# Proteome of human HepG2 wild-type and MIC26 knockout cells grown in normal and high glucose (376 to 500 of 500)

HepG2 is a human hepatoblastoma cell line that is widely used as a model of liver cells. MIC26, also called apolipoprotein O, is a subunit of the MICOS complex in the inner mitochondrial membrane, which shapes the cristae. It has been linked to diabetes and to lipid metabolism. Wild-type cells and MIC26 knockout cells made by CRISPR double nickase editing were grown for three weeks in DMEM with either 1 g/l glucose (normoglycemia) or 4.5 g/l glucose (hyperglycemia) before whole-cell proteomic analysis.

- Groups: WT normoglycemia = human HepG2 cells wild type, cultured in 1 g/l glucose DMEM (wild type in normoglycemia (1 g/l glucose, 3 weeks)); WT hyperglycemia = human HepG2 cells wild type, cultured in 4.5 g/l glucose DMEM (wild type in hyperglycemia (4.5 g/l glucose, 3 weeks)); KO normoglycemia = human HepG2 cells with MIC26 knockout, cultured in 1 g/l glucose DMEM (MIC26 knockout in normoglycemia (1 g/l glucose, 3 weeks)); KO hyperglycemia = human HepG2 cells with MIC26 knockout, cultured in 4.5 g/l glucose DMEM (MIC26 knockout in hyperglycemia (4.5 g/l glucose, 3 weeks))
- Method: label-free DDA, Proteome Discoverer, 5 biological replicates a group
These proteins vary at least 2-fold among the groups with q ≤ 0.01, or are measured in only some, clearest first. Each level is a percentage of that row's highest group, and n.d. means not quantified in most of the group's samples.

- CLINT1  WT normoglycemia = 89, WT hyperglycemia = 68, KO normoglycemia = 100, KO hyperglycemia = 48
- H1-10  WT normoglycemia = 37, WT hyperglycemia = 100, KO normoglycemia = 43, KO hyperglycemia = 86
- SEC61B  WT normoglycemia = 100, WT hyperglycemia = 34, KO normoglycemia = 37, KO hyperglycemia = 42
- TWF2  WT normoglycemia = 52, WT hyperglycemia = 36, KO normoglycemia = 100, KO hyperglycemia = 70
- PYM1  WT normoglycemia = 92, WT hyperglycemia = 34, KO normoglycemia = 100, KO hyperglycemia = 57
- NDUFA2  WT normoglycemia = 100, WT hyperglycemia = 61, KO normoglycemia = 34, KO hyperglycemia = 51
- HSP90AB1  WT normoglycemia = 34, WT hyperglycemia = 57, KO normoglycemia = 100, KO hyperglycemia = 71
- OXCT1  WT normoglycemia = 36, WT hyperglycemia = 41, KO normoglycemia = 50, KO hyperglycemia = 100
- CPSF1  WT normoglycemia = 78, WT hyperglycemia = 96, KO normoglycemia = 46, KO hyperglycemia = 100
- ACO1  WT normoglycemia = 41, WT hyperglycemia = 72, KO normoglycemia = 100, KO hyperglycemia = 69
- ARSB  WT normoglycemia = 35, WT hyperglycemia = 100, KO normoglycemia = 77, KO hyperglycemia = 73
- MRPL16  WT normoglycemia = 100, WT hyperglycemia = 80, KO normoglycemia = 47, KO hyperglycemia = 57
- ACSM2B  WT normoglycemia = 37, WT hyperglycemia = 89, KO normoglycemia = 77, KO hyperglycemia = 100
- EZR  WT normoglycemia = 41, WT hyperglycemia = 58, KO normoglycemia = 95, KO hyperglycemia = 100
- HNRNPL  WT normoglycemia = 100, WT hyperglycemia = 73, KO normoglycemia = 42, KO hyperglycemia = 85
- GALM  WT normoglycemia = 65, WT hyperglycemia = 45, KO normoglycemia = 100, KO hyperglycemia = 59
- RBM4  WT normoglycemia = 81, WT hyperglycemia = 100, KO normoglycemia = 49, KO hyperglycemia = 91
- PYCR1  WT normoglycemia = 63, WT hyperglycemia = 100, KO normoglycemia = 39, KO hyperglycemia = 62
- TFG  WT normoglycemia = 36, WT hyperglycemia = 44, KO normoglycemia = 100, KO hyperglycemia = 61
- A1CF  WT normoglycemia = 41, WT hyperglycemia = 100, KO normoglycemia = 76, KO hyperglycemia = 65
- H4C1  WT normoglycemia = 37, WT hyperglycemia = 100, KO normoglycemia = 75, KO hyperglycemia = 57
- ITGA2  WT normoglycemia = 35, WT hyperglycemia = 100, KO normoglycemia = 50, KO hyperglycemia = 80
- HSPA1B  WT normoglycemia = 100, WT hyperglycemia = 58, KO normoglycemia = 45, KO hyperglycemia = 74
- FAM162A  WT normoglycemia = 89, WT hyperglycemia = 100, KO normoglycemia = 48, KO hyperglycemia = 61
- MRPL17  WT normoglycemia = 98, WT hyperglycemia = 96, KO normoglycemia = 38, KO hyperglycemia = 100
- TUBB6  WT normoglycemia = 42, WT hyperglycemia = 45, KO normoglycemia = 100, KO hyperglycemia = 62
- PSMB1  WT normoglycemia = 63, WT hyperglycemia = 43, KO normoglycemia = 100, KO hyperglycemia = 39
- ALDH1A1  WT normoglycemia = 43, WT hyperglycemia = 53, KO normoglycemia = 100, KO hyperglycemia = 45
- RANBP1  WT normoglycemia = 60, WT hyperglycemia = 43, KO normoglycemia = 100, KO hyperglycemia = 75
- CAP2  WT normoglycemia = 53, WT hyperglycemia = 36, KO normoglycemia = 100, KO hyperglycemia = 50
- QSOX2  WT normoglycemia = 40, WT hyperglycemia = 98, KO normoglycemia = 47, KO hyperglycemia = 100
- RING1  WT normoglycemia = 43, WT hyperglycemia = 97, KO normoglycemia = 58, KO hyperglycemia = 100
- ARHGAP1  WT normoglycemia = 77, WT hyperglycemia = 64, KO normoglycemia = 100, KO hyperglycemia = 36
- EIF5B  WT normoglycemia = 56, WT hyperglycemia = 44, KO normoglycemia = 100, KO hyperglycemia = 35
- MRPS23  WT normoglycemia = 98, WT hyperglycemia = 100, KO normoglycemia = 47, KO hyperglycemia = 93
- LRRC47  WT normoglycemia = 100, WT hyperglycemia = 38, KO normoglycemia = 56, KO hyperglycemia = 49
- STT3B  WT normoglycemia = 70, WT hyperglycemia = 100, KO normoglycemia = 46, KO hyperglycemia = 82
- DNMT3A  WT normoglycemia = 42, WT hyperglycemia = 77, KO normoglycemia = 100, KO hyperglycemia = 87
- TERF2IP  WT normoglycemia = 38, WT hyperglycemia = 63, KO normoglycemia = 42, KO hyperglycemia = 100
- DDB1  WT normoglycemia = 37, WT hyperglycemia = 84, KO normoglycemia = 72, KO hyperglycemia = 100
- RAB3GAP2  WT normoglycemia = 100, WT hyperglycemia = 41, KO normoglycemia = 53, KO hyperglycemia = 37
- NIPSNAP2  WT normoglycemia = 74, WT hyperglycemia = 100, KO normoglycemia = 49, KO hyperglycemia = 63
- NDFIP1  WT normoglycemia = 100, WT hyperglycemia = n.d., KO normoglycemia = 46, KO hyperglycemia = n.d.
- RAB2B  WT normoglycemia = 100, WT hyperglycemia = 63, KO normoglycemia = n.d., KO hyperglycemia = 38
- AKR1D1  WT normoglycemia = 90, WT hyperglycemia = 36, KO normoglycemia = 100, KO hyperglycemia = 63
- SRSF7  WT normoglycemia = 100, WT hyperglycemia = 67, KO normoglycemia = 41, KO hyperglycemia = 83
- PA2G4  WT normoglycemia = 46, WT hyperglycemia = 55, KO normoglycemia = 100, KO hyperglycemia = 65
- COMT  WT normoglycemia = 70, WT hyperglycemia = 39, KO normoglycemia = 62, KO hyperglycemia = 100
- MOCOS  WT normoglycemia = 90, WT hyperglycemia = 59, KO normoglycemia = 100, KO hyperglycemia = 38
- CPN2  WT normoglycemia = 41, WT hyperglycemia = n.d., KO normoglycemia = 100, KO hyperglycemia = 43
- CYC1  WT normoglycemia = 57, WT hyperglycemia = 74, KO normoglycemia = 40, KO hyperglycemia = 100
- HARS1  WT normoglycemia = 42, WT hyperglycemia = 42, KO normoglycemia = 100, KO hyperglycemia = 46
- RHOT1  WT normoglycemia = 100, WT hyperglycemia = 65, KO normoglycemia = 50, KO hyperglycemia = 42
- FBL  WT normoglycemia = 85, WT hyperglycemia = 100, KO normoglycemia = 48, KO hyperglycemia = 71
- LAMB2  WT normoglycemia = 80, WT hyperglycemia = 48, KO normoglycemia = 100, KO hyperglycemia = 59
- AP2B1  WT normoglycemia = 74, WT hyperglycemia = 100, KO normoglycemia = 42, KO hyperglycemia = 58
- SRP72  WT normoglycemia = 39, WT hyperglycemia = 60, KO normoglycemia = 100, KO hyperglycemia = 47
- RUFY1  WT normoglycemia = 100, WT hyperglycemia = 38, KO normoglycemia = 85, KO hyperglycemia = 38
- HNRNPC  WT normoglycemia = 100, WT hyperglycemia = 78, KO normoglycemia = 48, KO hyperglycemia = 65
- NUP88  WT normoglycemia = 70, WT hyperglycemia = 100, KO normoglycemia = 39, KO hyperglycemia = 66
- UGP2  WT normoglycemia = 50, WT hyperglycemia = 40, KO normoglycemia = 100, KO hyperglycemia = 41
- PPIL4  WT normoglycemia = 40, WT hyperglycemia = 49, KO normoglycemia = 72, KO hyperglycemia = 100
- AARS1  WT normoglycemia = 46, WT hyperglycemia = 47, KO normoglycemia = 100, KO hyperglycemia = 48
- CYP51A1  WT normoglycemia = 59, WT hyperglycemia = 71, KO normoglycemia = 100, KO hyperglycemia = 39
- THOC2  WT normoglycemia = 100, WT hyperglycemia = 76, KO normoglycemia = 42, KO hyperglycemia = 66
- NAGPA  WT normoglycemia = 49, WT hyperglycemia = 100, KO normoglycemia = 58, KO hyperglycemia = 56
- COX20  WT normoglycemia = 100, WT hyperglycemia = 96, KO normoglycemia = 50, KO hyperglycemia = 75
- ECH1  WT normoglycemia = 49, WT hyperglycemia = 100, KO normoglycemia = 48, KO hyperglycemia = 80
- ACSL4  WT normoglycemia = 46, WT hyperglycemia = 100, KO normoglycemia = 57, KO hyperglycemia = 76
- PEG10  WT normoglycemia = 100, WT hyperglycemia = 69, KO normoglycemia = 66, KO hyperglycemia = 50
- LEMD2  WT normoglycemia = 100, WT hyperglycemia = 79, KO normoglycemia = 41, KO hyperglycemia = 66
- PTGES2  WT normoglycemia = 100, WT hyperglycemia = 63, KO normoglycemia = 62, KO hyperglycemia = 47
- ERP44  WT normoglycemia = 100, WT hyperglycemia = 46, KO normoglycemia = 81, KO hyperglycemia = 56
- NIT2  WT normoglycemia = 100, WT hyperglycemia = 79, KO normoglycemia = 62, KO hyperglycemia = 42
- KPNA2  WT normoglycemia = 69, WT hyperglycemia = 40, KO normoglycemia = 72, KO hyperglycemia = 100
- CBR1  WT normoglycemia = 46, WT hyperglycemia = 44, KO normoglycemia = 100, KO hyperglycemia = 78
- NDUFA5  WT normoglycemia = 88, WT hyperglycemia = 100, KO normoglycemia = 43, KO hyperglycemia = 74
- VCL  WT normoglycemia = 42, WT hyperglycemia = 61, KO normoglycemia = 100, KO hyperglycemia = 46
- SLC25A1  WT normoglycemia = 47, WT hyperglycemia = 55, KO normoglycemia = 100, KO hyperglycemia = 66
- UCK2  WT normoglycemia = 57, WT hyperglycemia = 55, KO normoglycemia = 43, KO hyperglycemia = 100
- EPB41  WT normoglycemia = 100, WT hyperglycemia = 60, KO normoglycemia = 41, KO hyperglycemia = 68
- CCDC47  WT normoglycemia = 100, WT hyperglycemia = 91, KO normoglycemia = 48, KO hyperglycemia = 71
- ACOX2  WT normoglycemia = 100, WT hyperglycemia = 54, KO normoglycemia = 46, KO hyperglycemia = 44
- ATP5PD  WT normoglycemia = 100, WT hyperglycemia = 77, KO normoglycemia = 44, KO hyperglycemia = 56
- GAS2  WT normoglycemia = 100, WT hyperglycemia = 47, KO normoglycemia = 67, KO hyperglycemia = 45
- SNX5  WT normoglycemia = 71, WT hyperglycemia = 48, KO normoglycemia = 100, KO hyperglycemia = 74
- CMTR1  WT normoglycemia = 45, WT hyperglycemia = 87, KO normoglycemia = 100, KO hyperglycemia = 99
- SULT1A1  WT normoglycemia = 83, WT hyperglycemia = 58, KO normoglycemia = 100, KO hyperglycemia = 46
- SSBP1  WT normoglycemia = 100, WT hyperglycemia = 57, KO normoglycemia = 43, KO hyperglycemia = 70
- DBT  WT normoglycemia = 44, WT hyperglycemia = 100, KO normoglycemia = 56, KO hyperglycemia = 59
- EPPK1  WT normoglycemia = 46, WT hyperglycemia = 55, KO normoglycemia = 100, KO hyperglycemia = 87
- AKR1C1  WT normoglycemia = 48, WT hyperglycemia = 54, KO normoglycemia = 100, KO hyperglycemia = 44
- ERMP1  WT normoglycemia = 54, WT hyperglycemia = 100, KO normoglycemia = 44, KO hyperglycemia = 54
- ERH  WT normoglycemia = 83, WT hyperglycemia = 100, KO normoglycemia = 44, KO hyperglycemia = 94
- ABI1  WT normoglycemia = 75, WT hyperglycemia = 48, KO normoglycemia = 100, KO hyperglycemia = 53
- PPT1  WT normoglycemia = 78, WT hyperglycemia = 100, KO normoglycemia = 45, KO hyperglycemia = 99
- ACAT1  WT normoglycemia = 100, WT hyperglycemia = 72, KO normoglycemia = 49, KO hyperglycemia = 71
- POLR2B  WT normoglycemia = 43, WT hyperglycemia = 96, KO normoglycemia = 100, KO hyperglycemia = 87
- AFDN  WT normoglycemia = 88, WT hyperglycemia = 99, KO normoglycemia = 47, KO hyperglycemia = 100
- MTDH  WT normoglycemia = 100, WT hyperglycemia = 55, KO normoglycemia = 44, KO hyperglycemia = 95
- PGRMC2  WT normoglycemia = 100, WT hyperglycemia = 73, KO normoglycemia = 48, KO hyperglycemia = 67
- SLC25A11  WT normoglycemia = 100, WT hyperglycemia = 87, KO normoglycemia = 48, KO hyperglycemia = 70
- FDPS  WT normoglycemia = 45, WT hyperglycemia = 71, KO normoglycemia = 100, KO hyperglycemia = 59
- PRDX6  WT normoglycemia = 100, WT hyperglycemia = 48, KO normoglycemia = 88, KO hyperglycemia = 51
- PTPN11  WT normoglycemia = 46, WT hyperglycemia = 45, KO normoglycemia = 100, KO hyperglycemia = 64
- KYNU  WT normoglycemia = 94, WT hyperglycemia = 52, KO normoglycemia = 100, KO hyperglycemia = 46
- RIOX1  WT normoglycemia = 79, WT hyperglycemia = 100, KO normoglycemia = 48, KO hyperglycemia = 69
- PRDX1  WT normoglycemia = 60, WT hyperglycemia = 66, KO normoglycemia = 100, KO hyperglycemia = 48
- VAT1  WT normoglycemia = 100, WT hyperglycemia = 48, KO normoglycemia = 69, KO hyperglycemia = 60
- NHP2  WT normoglycemia = 100, WT hyperglycemia = 67, KO normoglycemia = 45, KO hyperglycemia = 45
- TTC38  WT normoglycemia = 74, WT hyperglycemia = 47, KO normoglycemia = 100, KO hyperglycemia = 70
- PREB  WT normoglycemia = 100, WT hyperglycemia = 70, KO normoglycemia = 49, KO hyperglycemia = 58
- SEPHS1  WT normoglycemia = 70, WT hyperglycemia = 47, KO normoglycemia = 95, KO hyperglycemia = 100
- NUP50  WT normoglycemia = 48, WT hyperglycemia = 73, KO normoglycemia = 58, KO hyperglycemia = 100
- H2AZ2  WT normoglycemia = 66, WT hyperglycemia = 74, KO normoglycemia = 50, KO hyperglycemia = 100
- GART  WT normoglycemia = 62, WT hyperglycemia = 71, KO normoglycemia = 100, KO hyperglycemia = 49
- COPE  WT normoglycemia = 49, WT hyperglycemia = 66, KO normoglycemia = 100, KO hyperglycemia = 64
- LMNB1  WT normoglycemia = 47, WT hyperglycemia = 86, KO normoglycemia = 75, KO hyperglycemia = 100
- SNAP23  WT normoglycemia = 100, WT hyperglycemia = 77, KO normoglycemia = 49, KO hyperglycemia = 69
- ATP6V1A  WT normoglycemia = 62, WT hyperglycemia = 50, KO normoglycemia = 100, KO hyperglycemia = 59
- SON  WT normoglycemia = 83, WT hyperglycemia = 74, KO normoglycemia = 48, KO hyperglycemia = 100
- ZNRF3  WT normoglycemia = 48, WT hyperglycemia = 57, KO normoglycemia = 100, KO hyperglycemia = 78
- TCERG1  WT normoglycemia = 85, WT hyperglycemia = 100, KO normoglycemia = 50, KO hyperglycemia = 98
- BHMT  WT normoglycemia = 65, WT hyperglycemia = 50, KO normoglycemia = 100, KO hyperglycemia = 77
- CASK  WT normoglycemia = 49, WT hyperglycemia = 82, KO normoglycemia = 89, KO hyperglycemia = 100